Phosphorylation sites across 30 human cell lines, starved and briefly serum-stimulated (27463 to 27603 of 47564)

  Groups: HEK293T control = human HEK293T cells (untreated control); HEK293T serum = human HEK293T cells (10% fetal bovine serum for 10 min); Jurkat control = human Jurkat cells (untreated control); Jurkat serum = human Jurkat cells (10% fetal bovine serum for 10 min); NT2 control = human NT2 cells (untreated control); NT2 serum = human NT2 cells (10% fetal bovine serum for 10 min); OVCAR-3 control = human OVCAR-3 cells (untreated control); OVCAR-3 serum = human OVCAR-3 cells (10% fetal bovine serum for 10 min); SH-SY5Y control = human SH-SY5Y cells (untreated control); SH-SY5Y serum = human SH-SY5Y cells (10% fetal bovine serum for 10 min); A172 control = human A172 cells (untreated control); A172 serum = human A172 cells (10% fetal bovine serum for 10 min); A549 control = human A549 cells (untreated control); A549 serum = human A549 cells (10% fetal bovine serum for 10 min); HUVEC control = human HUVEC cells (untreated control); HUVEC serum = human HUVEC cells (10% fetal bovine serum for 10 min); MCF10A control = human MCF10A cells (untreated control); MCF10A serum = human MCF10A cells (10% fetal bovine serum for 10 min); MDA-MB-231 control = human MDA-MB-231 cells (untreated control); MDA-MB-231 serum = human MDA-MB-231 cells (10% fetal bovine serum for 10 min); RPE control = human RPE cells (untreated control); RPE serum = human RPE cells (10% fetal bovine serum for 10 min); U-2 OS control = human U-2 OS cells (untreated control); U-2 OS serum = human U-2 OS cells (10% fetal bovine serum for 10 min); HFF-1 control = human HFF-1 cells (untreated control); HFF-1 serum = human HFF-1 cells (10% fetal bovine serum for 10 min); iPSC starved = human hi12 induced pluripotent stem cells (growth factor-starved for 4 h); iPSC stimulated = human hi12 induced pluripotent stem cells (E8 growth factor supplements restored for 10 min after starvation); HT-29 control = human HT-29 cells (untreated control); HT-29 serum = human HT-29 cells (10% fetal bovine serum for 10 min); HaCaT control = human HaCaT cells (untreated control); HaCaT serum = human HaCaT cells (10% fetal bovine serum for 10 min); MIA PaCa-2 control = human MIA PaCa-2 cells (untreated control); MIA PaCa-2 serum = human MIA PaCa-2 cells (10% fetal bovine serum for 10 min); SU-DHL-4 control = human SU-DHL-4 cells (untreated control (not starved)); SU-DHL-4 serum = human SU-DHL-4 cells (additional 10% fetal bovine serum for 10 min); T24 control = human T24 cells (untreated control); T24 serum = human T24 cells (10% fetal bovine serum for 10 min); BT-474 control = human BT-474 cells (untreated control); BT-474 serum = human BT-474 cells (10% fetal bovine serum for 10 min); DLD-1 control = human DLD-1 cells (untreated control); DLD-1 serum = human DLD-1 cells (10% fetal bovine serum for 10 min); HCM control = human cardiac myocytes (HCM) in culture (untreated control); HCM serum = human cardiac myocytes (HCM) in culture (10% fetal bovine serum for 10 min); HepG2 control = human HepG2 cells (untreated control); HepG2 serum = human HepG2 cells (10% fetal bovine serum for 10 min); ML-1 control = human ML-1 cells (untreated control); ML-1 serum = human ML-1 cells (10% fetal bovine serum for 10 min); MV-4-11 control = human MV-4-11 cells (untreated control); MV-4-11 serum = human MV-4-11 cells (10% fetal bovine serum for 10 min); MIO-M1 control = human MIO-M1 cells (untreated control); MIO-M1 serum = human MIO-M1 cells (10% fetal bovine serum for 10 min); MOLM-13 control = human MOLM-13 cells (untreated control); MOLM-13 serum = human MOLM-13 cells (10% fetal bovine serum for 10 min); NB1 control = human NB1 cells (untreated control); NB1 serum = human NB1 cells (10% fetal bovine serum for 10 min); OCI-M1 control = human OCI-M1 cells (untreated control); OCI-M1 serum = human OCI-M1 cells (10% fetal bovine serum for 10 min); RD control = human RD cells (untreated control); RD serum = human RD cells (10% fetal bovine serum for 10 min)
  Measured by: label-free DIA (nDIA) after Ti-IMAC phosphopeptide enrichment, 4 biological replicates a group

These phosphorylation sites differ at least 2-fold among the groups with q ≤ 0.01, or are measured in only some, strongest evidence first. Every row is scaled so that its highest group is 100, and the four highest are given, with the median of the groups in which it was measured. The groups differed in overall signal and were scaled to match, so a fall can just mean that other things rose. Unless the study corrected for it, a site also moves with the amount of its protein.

ARID4B S680 (AT-rich interactive domain-containing protein 4B) [Q4LE39]: iPSC stimulated (100), iPSC starved (89), HaCaT control (20), HaCaT serum (<1); CCDC174 S437 (Coiled-coil domain-containing protein 174) [Q6PII3]: Jurkat control (100), Jurkat serum (95), U-2 OS serum (79), T24 serum (78), median of 24 (57); RAI1 S117 (Retinoic acid-induced protein 1) [Q7Z5J4]: SH-SY5Y serum (100), HaCaT serum (51), MIO-M1 serum (50), MDA-MB-231 serum (43), median of 20 (18); MED15 S505 (Mediator of RNA polymerase II transcription subunit 15) [Q96RN5]: HFF-1 control (100), HaCaT serum (88), HFF-1 serum (86), BT-474 serum (80), median of 60 (50); TACC1 S218 (Transforming acidic coiled-coil-containing protein 1) [O75410]: Jurkat control (100), HepG2 control (96), HepG2 serum (94), Jurkat serum (79), median of 14 (19); TLN1 S405 (Talin-1) [Q9Y490]: RPE serum (100), SU-DHL-4 serum (59), A172 serum (50), MCF10A serum (46), median of 18 (13); ARHGAP22 T358 (Rho GTPase-activating protein 22) [Q7Z5H3]: RPE control (100), OVCAR-3 control (7), iPSC starved (6), iPSC stimulated (2), median of 6 (2); DTNB S531 (Dystrobrevin beta) [O60941]: HCM serum (100), HCM control (80), RD serum (60), RD control (58), median of 10 (40); C15orf39 T397 (Uncharacterized protein C15orf39) [Q6ZRI6]: OCI-M1 control (100), OCI-M1 serum (99), HEK293T serum (64), HEK293T control (44), median of 12 (22); NHSL1 S1555 (NHS-like protein 1) [Q5SYE7]: HaCaT control (100), DLD-1 control (74), HaCaT serum (64), HT-29 control (61), median of 26 (16); KANK2 S428 (KN motif and ankyrin repeat domain-containing protein 2) [Q63ZY3]: HCM control (100), HCM serum (82), RPE control (61), RPE serum (50), median of 12 (22); RPRD2 T517 (Regulation of nuclear pre-mRNA domain-containing protein 2) [Q5VT52]: SH-SY5Y serum (100), ML-1 control (93), SH-SY5Y control (89), OCI-M1 control (76), median of 24 (44); MAST3 Y708 (Microtubule-associated serine/threonine-protein kinase 3) [O60307]: HFF-1 control (100), MIO-M1 control (70), OCI-M1 serum (37), OCI-M1 control (37), median of 12 (12); HECTD1 T1800 (E3 ubiquitin-protein ligase HECTD1) [Q9ULT8]: OCI-M1 control (100), OCI-M1 serum (80), iPSC stimulated (43), MOLM-13 control (17), median of 16 (9); DIDO1 T79 (Death-inducer obliterator 1) [Q9BTC0]: DLD-1 control (100), DLD-1 serum (75), HT-29 serum (69), HT-29 control (53), median of 10 (19); BMPR2 S586 (Bone morphogenetic protein receptor type-2) [Q13873]: HUVEC control (100), T24 control (66), HUVEC serum (45), OVCAR-3 control (32), median of 14 (19); NCK1 S262 (SH2/SH3 adapter protein NCK1) [P16333]: OCI-M1 control (100), OCI-M1 serum (96), RD control (80), RD serum (70), median of 12 (42); PIN1 S43 (Peptidyl-prolyl cis-trans isomerase NIMA-interacting 1) [Q13526]: Jurkat serum (100), Jurkat control (79), OVCAR-3 control (40), OVCAR-3 serum (33), median of 8 (16); ZC3HAV1 S378 (Zinc finger CCCH-type antiviral protein 1) [Q7Z2W4]: A549 serum (100), A549 control (83), RD control (73), RD serum (71), median of 60 (38); AHNAK2 S3821 (Protein AHNAK2) [Q8IVF2]: HCM control (100), HaCaT control (61), HCM serum (37), HaCaT serum (31), median of 18 (8); PRRC2A S1219 (Protein PRRC2A) [P48634]: NB1 serum (100), MIA PaCa-2 serum (100), HFF-1 serum (97), HCM serum (95), median of 60 (53); SHANK2 S1713 (SH3 and multiple ankyrin repeat domains protein 2) [Q9UPX8]: NB1 serum (100), NB1 control (92), BT-474 serum (72), BT-474 control (38), median of 10 (5); THOC2 T1289 (THO complex subunit 2) [Q8NI27]: SU-DHL-4 control (100), HaCaT control (77), T24 serum (69), SU-DHL-4 serum (59), median of 18 (31); EIF4ENIF1 S345 (Eukaryotic translation initiation factor 4E transporter) [Q9NRA8]: NB1 serum (100), NB1 control (97), BT-474 serum (86), BT-474 control (80), median of 60 (48); PICALM T573 (Phosphatidylinositol-binding clathrin assembly protein) [Q13492]: HFF-1 control (100), HFF-1 serum (92), MDA-MB-231 serum (13), MDA-MB-231 control (12), median of 10 (10); ATP2B4 T315 (Plasma membrane calcium-transporting ATPase 4) [P23634]: HCM serum (100), HCM control (99), HFF-1 control (77), HFF-1 serum (25), median of 6 (25); ZFC3H1 S655 (Zinc finger C3H1 domain-containing protein) [O60293]: NT2 control (100), MCF10A control (95), Jurkat control (85), T24 control (81), median of 60 (51); CEP68 S603 (Centrosomal protein of 68 kDa) [Q76N32]: HepG2 serum (100), SH-SY5Y serum (99), ML-1 serum (82), HepG2 control (73), median of 22 (19).
ATP8A1 Y1135 (Phospholipid-transporting ATPase IA) [Q9Y2Q0]: SH-SY5Y serum (100), SU-DHL-4 serum (84), SH-SY5Y control (37), DLD-1 serum (30), median of 12 (10); ENAH S463 (Protein enabled homolog) [Q8N8S7]: OVCAR-3 serum (100), OVCAR-3 control (86), HCM serum (26), NB1 serum (18), median of 12 (7); UNC13B S222 (Protein unc-13 homolog B) [O14795]: BT-474 serum (100), BT-474 control (93), T24 serum (11), NB1 serum (7), median of 12 (4); HSPH1 S809 (Heat shock protein 105 kDa) [Q92598]: HT-29 control (100), HT-29 serum (95), SU-DHL-4 control (72), MIA PaCa-2 serum (63), median of 60 (42); CHD4 T1553 (Chromodomain-helicase-DNA-binding protein 4) [Q14839]: SH-SY5Y serum (100), NB1 serum (97), MOLM-13 serum (94), NB1 control (91), median of 60 (39); POLDIP3 S5 (Polymerase delta-interacting protein 3) [Q9BY77]: Jurkat serum (100), MV-4-11 control (88), SU-DHL-4 serum (59), Jurkat control (57), median of 40 (19); UBE2O S1231 ((E3-independent) E2 ubiquitin-conjugating enzyme) [Q9C0C9]: HEK293T control (100), iPSC starved (83), iPSC stimulated (78), HEK293T serum (57), median of 12 (32); ZNF318 S1238 (Zinc finger protein 318) [Q5VUA4]: SU-DHL-4 serum (100), SU-DHL-4 control (53), MIA PaCa-2 control (21), HEK293T control (17), median of 12 (11); TRIM37 S817 (E3 ubiquitin-protein ligase TRIM37) [O94972]: BT-474 control (100), ML-1 serum (36), BT-474 serum (29), U-2 OS serum (26), median of 8 (19); R3HCC1L S326 (Coiled-coil domain-containing protein R3HCC1L) [Q7Z5L2]: RD control (100), MDA-MB-231 control (97), RD serum (88), A549 control (79), median of 20 (55); MTA2 S435 (Metastasis-associated protein MTA2) [O94776]: HaCaT control (100), HaCaT serum (93), HEK293T control (77), HEK293T serum (74), median of 60 (37); NSF S437 (Vesicle-fusing ATPase) [P46459]: SU-DHL-4 control (100), SU-DHL-4 serum (86), MOLM-13 control (18), MOLM-13 serum (18), median of 14 (11); CLASP1 S590 (CLIP-associating protein 1) [Q7Z460]: T24 control (100), U-2 OS serum (48), T24 serum (34), HUVEC serum (33), median of 18 (14); PKMYT1 T71 (Membrane-associated tyrosine- and threonine-specific cdc2-inhibitory kinase) [Q99640]: BT-474 control (100), BT-474 serum (91), HaCaT control (80), HaCaT serum (77), median of 24 (24); CLTC S576 (Clathrin heavy chain 1) [Q00610]: BT-474 control (100), BT-474 serum (95), HUVEC control (38), HUVEC serum (37), median of 22 (9); NAV2 S1480 (Neuron navigator 2) [Q8IVL1]: RD serum (100), RD control (93), ML-1 serum (86), OVCAR-3 serum (37), median of 16 (23); SH3PXD2A T946 (SH3 and PX domain-containing protein 2A) [Q5TCZ1]: HFF-1 control (100), RD control (73), RD serum (66), OCI-M1 serum (55), median of 12 (24); ALDOC S39 (Fructose-bisphosphate aldolase C) [P09972]: HCM serum (100), HCM control (93), HepG2 serum (85), OCI-M1 serum (72), median of 16 (29); INA S72 (Alpha-internexin) [Q16352]: NB1 control (100), NB1 serum (70), SH-SY5Y serum (2), SH-SY5Y control (<1); KRR1 S3 (KRR1 small subunit processome component homolog) [Q13601]: MOLM-13 control (100), OCI-M1 control (95), OCI-M1 serum (94), MOLM-13 serum (93), median of 60 (56); WDR7 S1456 (WD repeat-containing protein 7) [Q9Y4E6]: T24 serum (100), HFF-1 control (53), HCM serum (44), HT-29 serum (42), median of 60 (11); ZEB1 S850 (Zinc finger E-box-binding homeobox 1) [P37275]: HUVEC serum (100), NB1 control (92), NB1 serum (75), HUVEC control (75), median of 14 (53); MAGI1 T1116 (Membrane-associated guanylate kinase, WW and PDZ domain-containing protein 1) [Q96QZ7]: iPSC stimulated (100), iPSC starved (92), DLD-1 serum (28), DLD-1 control (20), median of 10 (12); EFNB1 Y344 (Ephrin-B1) [P98172]: OVCAR-3 serum (100), HT-29 control (89), HT-29 serum (57), HaCaT serum (41), median of 12 (32); DCAF1 S828 (DDB1- and CUL4-associated factor 1) [Q9Y4B6]: DLD-1 control (100), NB1 control (96), NB1 serum (77), U-2 OS control (65), median of 28 (39); ROCK2 T1212 (Rho-associated protein kinase 2) [O75116]: HepG2 serum (100), HepG2 control (87), DLD-1 serum (39), DLD-1 control (36), median of 8 (15); PAG1 Y227 (Phosphoprotein associated with glycosphingolipid-enriched microdomains 1) [Q9NWQ8]: MOLM-13 control (100), MOLM-13 serum (85), SU-DHL-4 serum (38), HEK293T control (31), median of 18 (16); ULK1 S330 (Serine/threonine-protein kinase ULK1) [O75385]: BT-474 serum (100), BT-474 control (97), iPSC stimulated (65), iPSC starved (55), median of 30 (10).
HIPK1 T1027 (Homeodomain-interacting protein kinase 1) [Q86Z02]: MIO-M1 control (100), ML-1 control (98), HepG2 serum (94), MV-4-11 control (92), median of 34 (49); DENND1B S690 (DENN domain-containing protein 1B) [Q6P3S1]: Jurkat serum (100), Jurkat control (87), MOLM-13 control (26), MOLM-13 serum (23), median of 20 (12); VPS13B S1798 (Intermembrane lipid transfer protein VPS13B) [Q7Z7G8]: HCM serum (100), ML-1 serum (87), U-2 OS control (86), OVCAR-3 serum (85), median of 36 (39); ZEB1 T695 (Zinc finger E-box-binding homeobox 1) [P37275]: HFF-1 control (100), NB1 serum (34), U-2 OS control (15), NB1 control (<1), median of 6 (<1); PRR12 S865 (Proline-rich protein 12) [Q9ULL5]: HT-29 control (100), HT-29 serum (94), SH-SY5Y control (84), SH-SY5Y serum (84), median of 60 (45); CDC23 S588 (Cell division cycle protein 23 homolog) [Q9UJX2]: A549 control (100), A549 serum (87), RPE control (72), HFF-1 control (72), median of 60 (43); EPB41 S578 (Protein 4.1) [P11171]: T24 control (100), OCI-M1 control (61), T24 serum (46), HT-29 serum (46), median of 22 (6); FKBP3 S34 (Peptidyl-prolyl cis-trans isomerase FKBP3) [Q00688]: BT-474 serum (100), BT-474 control (91), HaCaT serum (66), HUVEC serum (62), median of 22 (33); ATP2A2 S186 (Sarcoplasmic/endoplasmic reticulum calcium ATPase 2) [P16615]: HCM control (100), A549 control (73), HFF-1 serum (72), ML-1 control (69), median of 28 (35); LMNA T643 (Prelamin-A/C) [P02545]: MIO-M1 serum (100), MIO-M1 control (99), DLD-1 control (14), DLD-1 serum (9), median of 6 (9); NYAP2 T623 (Neuronal tyrosine-phosphorylated phosphoinositide-3-kinase adapter 2) [Q9P242]: OVCAR-3 serum (100), OVCAR-3 control (100), ML-1 control (4), ML-1 serum (<1); GPKOW S329 (G-patch domain and KOW motifs-containing protein) [Q92917]: Jurkat serum (100), Jurkat control (84), HEK293T serum (32), HEK293T control (26), median of 20 (8); CEP250 S2128 (Centrosome-associated protein CEP250) [Q9BV73]: SU-DHL-4 control (100), SU-DHL-4 serum (7), RPE serum (<1), RPE control (<1); NOS3 S836 (Nitric oxide synthase 3) [P29474]: HUVEC control (100), HUVEC serum (70), Jurkat serum (<1), Jurkat control (<1); MIA2 T1191 (Melanoma inhibitory activity protein 2) [Q96PC5]: MOLM-13 control (100), MOLM-13 serum (80), HaCaT control (64), BT-474 serum (62), median of 28 (20); NOB1 S371 (RNA-binding protein NOB1) [Q9ULX3]: iPSC stimulated (100), iPSC starved (98), HaCaT control (26), MV-4-11 control (26), median of 22 (14); GPI T218 (Glucose-6-phosphate isomerase) [P06744]: ML-1 control (100), ML-1 serum (93), MV-4-11 serum (73), MV-4-11 control (66), median of 32 (28); LDHB S320 (L-lactate dehydrogenase B chain) [P07195]: A549 control (100), NT2 control (70), U-2 OS control (27), SH-SY5Y control (23), median of 16 (5); CDC45 S335 (Cell division control protein 45 homolog) [O75419]: MOLM-13 serum (100), MOLM-13 control (79), Jurkat serum (61), Jurkat control (45), median of 6 (45); HECTD1 S1509 (E3 ubiquitin-protein ligase HECTD1) [Q9ULT8]: iPSC starved (100), HUVEC control (62), iPSC stimulated (6), OVCAR-3 control (4), median of 16 (2); SHROOM2 S189 (Protein Shroom2) [Q13796]: NT2 serum (100), NT2 control (85), DLD-1 serum (79), DLD-1 control (78), median of 18 (26); PDZD2 S1238 (PDZ domain-containing protein 2) [O15018]: iPSC starved (100), BT-474 control (96), MCF10A control (88), MCF10A serum (88), median of 14 (38); CDH1 S793 (Cadherin-1) [P12830]: BT-474 serum (100), BT-474 control (91), HT-29 serum (85), HT-29 control (81), median of 16 (48); MICALL2 S653 (MICAL-like protein 2) [Q8IY33]: HT-29 serum (100), HaCaT control (47), HFF-1 serum (42), A549 serum (32), median of 22 (12); BAG4 T235 (BAG family molecular chaperone regulator 4) [O95429]: SU-DHL-4 control (100), SU-DHL-4 serum (60), T24 control (37), T24 serum (35), median of 18 (12); SCAF11 S338 (Protein SCAF11) [Q99590]: SU-DHL-4 control (100), SU-DHL-4 serum (92), MV-4-11 serum (83), MOLM-13 serum (82), median of 60 (42); MCM7 S272 (DNA replication licensing factor MCM7) [P33993]: MOLM-13 serum (100), MOLM-13 control (94), HEK293T control (3), HEK293T serum (<1); SRSF12 S146 (Serine/arginine-rich splicing factor 12) [Q8WXF0]: NB1 control (100), NB1 serum (85), SH-SY5Y serum (74), SH-SY5Y control (69), median of 10 (37).
HPS5 S563 (BLOC-2 complex member HPS5) [Q9UPZ3]: RPE serum (100), RPE control (98), T24 control (97), SU-DHL-4 control (87), median of 60 (44); AATK S495 (Serine/threonine-protein kinase LMTK1) [Q6ZMQ8]: HT-29 serum (100), HT-29 control (51), HUVEC serum (30), MV-4-11 control (14), median of 10 (10); RBM14 S161 (RNA-binding protein 14) [Q96PK6]: OCI-M1 serum (100), OCI-M1 control (91), MOLM-13 serum (50), MOLM-13 control (41), median of 38 (13); RAPGEF2 S1225 (Rap guanine nucleotide exchange factor 2) [Q9Y4G8]: HUVEC serum (100), HUVEC control (63), NB1 serum (24), iPSC starved (16), median of 6 (16); STAT3 S691 (Signal transducer and activator of transcription 3) [P40763]: OCI-M1 control (100), OCI-M1 serum (89), SU-DHL-4 serum (51), HepG2 serum (49), median of 14 (40); SRRM1 S738 (Serine/arginine repetitive matrix protein 1) [Q8IYB3]: MCF10A control (100), MIA PaCa-2 serum (93), HT-29 control (88), HT-29 serum (87), median of 60 (49); HLA-B S48 (HLA class I histocompatibility antigen, B alpha chain) [P01889]: HCM serum (100), HCM control (80), HUVEC control (75), HUVEC serum (66), median of 10 (27); INO80 S1516 (Chromatin-remodeling ATPase INO80) [Q9ULG1]: iPSC stimulated (100), iPSC starved (85), DLD-1 serum (37), MCF10A serum (34), median of 12 (18); ZDHHC18 Y6 (Palmitoyltransferase ZDHHC18) [Q9NUE0]: BT-474 control (100), BT-474 serum (43), MOLM-13 control (2), MOLM-13 serum (<1); ATP1A1 S47 (Sodium/potassium-transporting ATPase subunit alpha-1) [P05023]: MCF10A serum (100), HepG2 serum (94), ML-1 serum (80), MCF10A control (74), median of 32 (16); SETBP1 S611 (SET-binding protein) [Q9Y6X0]: MIO-M1 serum (100), MIO-M1 control (50), ML-1 serum (36), HFF-1 serum (36), median of 26 (9); TICRR S1430 (Treslin) [Q7Z2Z1]: U-2 OS control (100), iPSC stimulated (88), NB1 serum (87), DLD-1 serum (81), median of 48 (34); SF3B1 T326 (Splicing factor 3B subunit 1) [O75533]: HT-29 control (100), HT-29 serum (96), HaCaT control (81), HEK293T control (77), median of 60 (24); TFE3 S224 (Transcription factor E3) [P19532]: A172 control (100), A172 serum (51), U-2 OS control (42), U-2 OS serum (27), median of 10 (18); ABI2 T361 (Abl interactor 2) [Q9NYB9]: RD serum (100), RD control (98), NB1 serum (94), MIO-M1 control (85), median of 26 (39); TAB3 S103 (TGF-beta-activated kinase 1 and MAP3K7-binding protein 3) [Q8N5C8]: Jurkat control (100), HepG2 serum (62), Jurkat serum (48), HepG2 control (44), median of 8 (37); FER S780 (Tyrosine-protein kinase Fer) [P16591]: HUVEC serum (100), HUVEC control (77), T24 serum (23), T24 control (21), median of 8 (8); BCCIP T288 (BRCA2 and CDKN1A-interacting protein) [Q9P287]: MV-4-11 serum (100), MOLM-13 serum (82), OCI-M1 control (79), OCI-M1 serum (77), median of 14 (59); NCAM2 S824 (Neural cell adhesion molecule 2) [O15394]: HCM control (100), BT-474 control (72), HCM serum (64), BT-474 serum (52), median of 8 (29); ERC1 S191 (ELKS/Rab6-interacting/CAST family member 1) [Q8IUD2]: A549 control (100), U-2 OS control (99), A549 serum (95), U-2 OS serum (90), median of 60 (42); AKAP11 S273 (A-kinase anchor protein 11) [Q9UKA4]: HCM serum (100), RPE serum (67), MIO-M1 serum (49), T24 serum (26), median of 14 (6); SMAD5 S12 (Mothers against decapentaplegic homolog 5) [Q99717]: HEK293T control (100), SU-DHL-4 serum (90), T24 control (77), iPSC starved (76), median of 34 (34); PPHLN1 T200 (Periphilin-1) [Q8NEY8]: HT-29 control (100), Jurkat control (77), Jurkat serum (11), HT-29 serum (<1); ARHGEF40 T1517 (Rho guanine nucleotide exchange factor 40) [Q8TER5]: U-2 OS serum (100), RPE serum (62), HFF-1 serum (47), U-2 OS control (38), median of 14 (12); TBC1D22A S288 (TBC1 domain family member 22A) [Q8WUA7]: SU-DHL-4 control (100), SU-DHL-4 serum (74), HaCaT serum (51), HaCaT control (48), median of 18 (17); SLFN13 S170 (Schlafen family member 13) [Q68D06]: MOLM-13 serum (100), MOLM-13 control (88), iPSC stimulated (71), iPSC starved (68), median of 14 (38); NYAP1 S808 (Neuronal tyrosine-phosphorylated phosphoinositide-3-kinase adapter 1) [Q6ZVC0]: HUVEC serum (100), ML-1 serum (71), HUVEC control (65), ML-1 control (57), median of 16 (25); PRRC1 S254 (Protein PRRC1) [Q96M27]: ML-1 control (100), A172 control (63), SH-SY5Y control (41), iPSC starved (32), median of 26 (14).
SPATA6 S265 (Spermatogenesis-associated protein 6) [Q9NWH7]: HCM control (100), HCM serum (81), RD serum (75), MIO-M1 control (73), median of 30 (25); NBEA S1606 (Neurobeachin) [Q8NFP9]: RPE serum (100), NB1 control (100), NB1 serum (87), HFF-1 serum (54), median of 12 (29); GNL3L S513 (Guanine nucleotide-binding protein-like 3-like protein) [Q9NVN8]: HEK293T control (100), Jurkat serum (77), OVCAR-3 control (74), OVCAR-3 serum (57), median of 42 (15); EEA1 S52 (Early endosome antigen 1) [Q15075]: HFF-1 control (100), HUVEC control (59), HUVEC serum (48), HFF-1 serum (<1); DMTN S11 (Dematin) [Q08495]: OCI-M1 serum (100), OCI-M1 control (60), MCF10A serum (12), HepG2 serum (9), median of 8 (6); ABCC5 S558 (ATP-binding cassette sub-family C member 5) [O15440]: U-2 OS serum (100), U-2 OS control (72), iPSC stimulated (30), A172 serum (23), median of 8 (18); VDAC2 S115 (Non-selective voltage-gated ion channel VDAC2) [P45880]: RPE control (100), MCF10A control (100), RPE serum (95), HFF-1 control (89), median of 60 (47); PNMA5 S128 (Paraneoplastic antigen-like protein 5) [Q96PV4]: RD serum (100), RD control (99), HCM control (2), HCM serum (<1); ELAC2 S199 (Zinc phosphodiesterase ELAC protein 2) [Q9BQ52]: A549 serum (100), A549 control (97), MDA-MB-231 serum (93), MIA PaCa-2 serum (77), median of 60 (43); IK S6 (Protein Red) [Q13123]: iPSC stimulated (100), OCI-M1 serum (82), SU-DHL-4 serum (67), U-2 OS serum (66), median of 24 (23); RHBDF1 T85 (Inactive rhomboid protein 1) [Q96CC6]: HFF-1 serum (100), HCM serum (57), HCM control (33), MIO-M1 serum (22), median of 12 (5); SEMA4D S833 (Semaphorin-4D) [Q92854]: Jurkat control (100), Jurkat serum (96), OVCAR-3 serum (85), OVCAR-3 control (67), median of 24 (39); ANKHD1 S11 (Ankyrin repeat and KH domain-containing protein 1) [Q8IWZ3]: MOLM-13 control (100), OCI-M1 control (100), MOLM-13 serum (86), OCI-M1 serum (80), median of 12 (44); CDC42EP3 S32 (Cdc42 effector protein 3) [Q9UKI2]: DLD-1 serum (100), MV-4-11 serum (96), RPE serum (92), MV-4-11 control (80), median of 30 (26); USP25 S136 (Ubiquitin carboxyl-terminal hydrolase 25) [Q9UHP3]: OVCAR-3 serum (100), OVCAR-3 control (86), NT2 control (82), NT2 serum (79), median of 14 (30); CCDC40 S871 (Coiled-coil domain-containing protein 40) [Q4G0X9]: NT2 serum (100), NT2 control (56), HEK293T serum (54), HEK293T control (32), median of 10 (10); ABCC1 S289 (Multidrug resistance-associated protein 1) [P33527]: ML-1 serum (100), ML-1 control (83), MV-4-11 control (7), MV-4-11 serum (1); DNMBP T617 (Dynamin-binding protein) [Q6XZF7]: ML-1 control (100), RD control (44), RD serum (39), ML-1 serum (<1); RNH1 S197 (Ribonuclease inhibitor) [P13489]: MOLM-13 control (100), MOLM-13 serum (46), MV-4-11 serum (45), MV-4-11 control (18), median of 6 (18); RAB3IP S263 (Rab-3A-interacting protein) [Q96QF0]: HT-29 control (100), HT-29 serum (88), OVCAR-3 control (82), T24 control (64), median of 18 (38); PTS S19 (6-pyruvoyl tetrahydrobiopterin synthase) [Q03393]: HFF-1 control (100), HFF-1 serum (89), MCF10A control (85), NT2 control (69), median of 32 (38); PPP1R13B S335 (Apoptosis-stimulating of p53 protein 1) [Q96KQ4]: NB1 serum (100), T24 serum (54), NB1 control (52), BT-474 serum (48), median of 24 (10); RIPOR1 S349 (Rho family-interacting cell polarization regulator 1) [Q6ZS17]: HFF-1 control (100), MDA-MB-231 serum (62), HUVEC serum (48), OVCAR-3 control (37), median of 20 (12); SAMSN1 S34 (SAM domain-containing protein SAMSN-1) [Q9NSI8]: OCI-M1 serum (100), MOLM-13 serum (76), OCI-M1 control (66), MOLM-13 control (43), median of 12 (9); PDCD6IP S421 (Programmed cell death 6-interacting protein) [Q8WUM4]: HCM serum (100), HCM control (88), HT-29 control (38), HT-29 serum (33), median of 10 (11); ZSWIM8 S1836 (Zinc finger SWIM domain-containing protein 8) [A7E2V4]: SH-SY5Y control (100), BT-474 control (72), SH-SY5Y serum (68), BT-474 serum (67), median of 34 (15); NT5C2 S418 (Cytosolic purine 5'-nucleotidase) [P49902]: RD serum (100), OVCAR-3 control (47), ML-1 control (41), RPE control (36), median of 24 (20); MCM2 S878 (DNA replication licensing factor MCM2) [P49736]: HEK293T control (100), HEK293T serum (68), MOLM-13 serum (46), U-2 OS control (43), median of 20 (20).
TAGAP S400 (T-cell activation Rho GTPase-activating protein) [Q8N103]: SU-DHL-4 control (100), SU-DHL-4 serum (97), MOLM-13 serum (18), MOLM-13 control (16), median of 8 (10).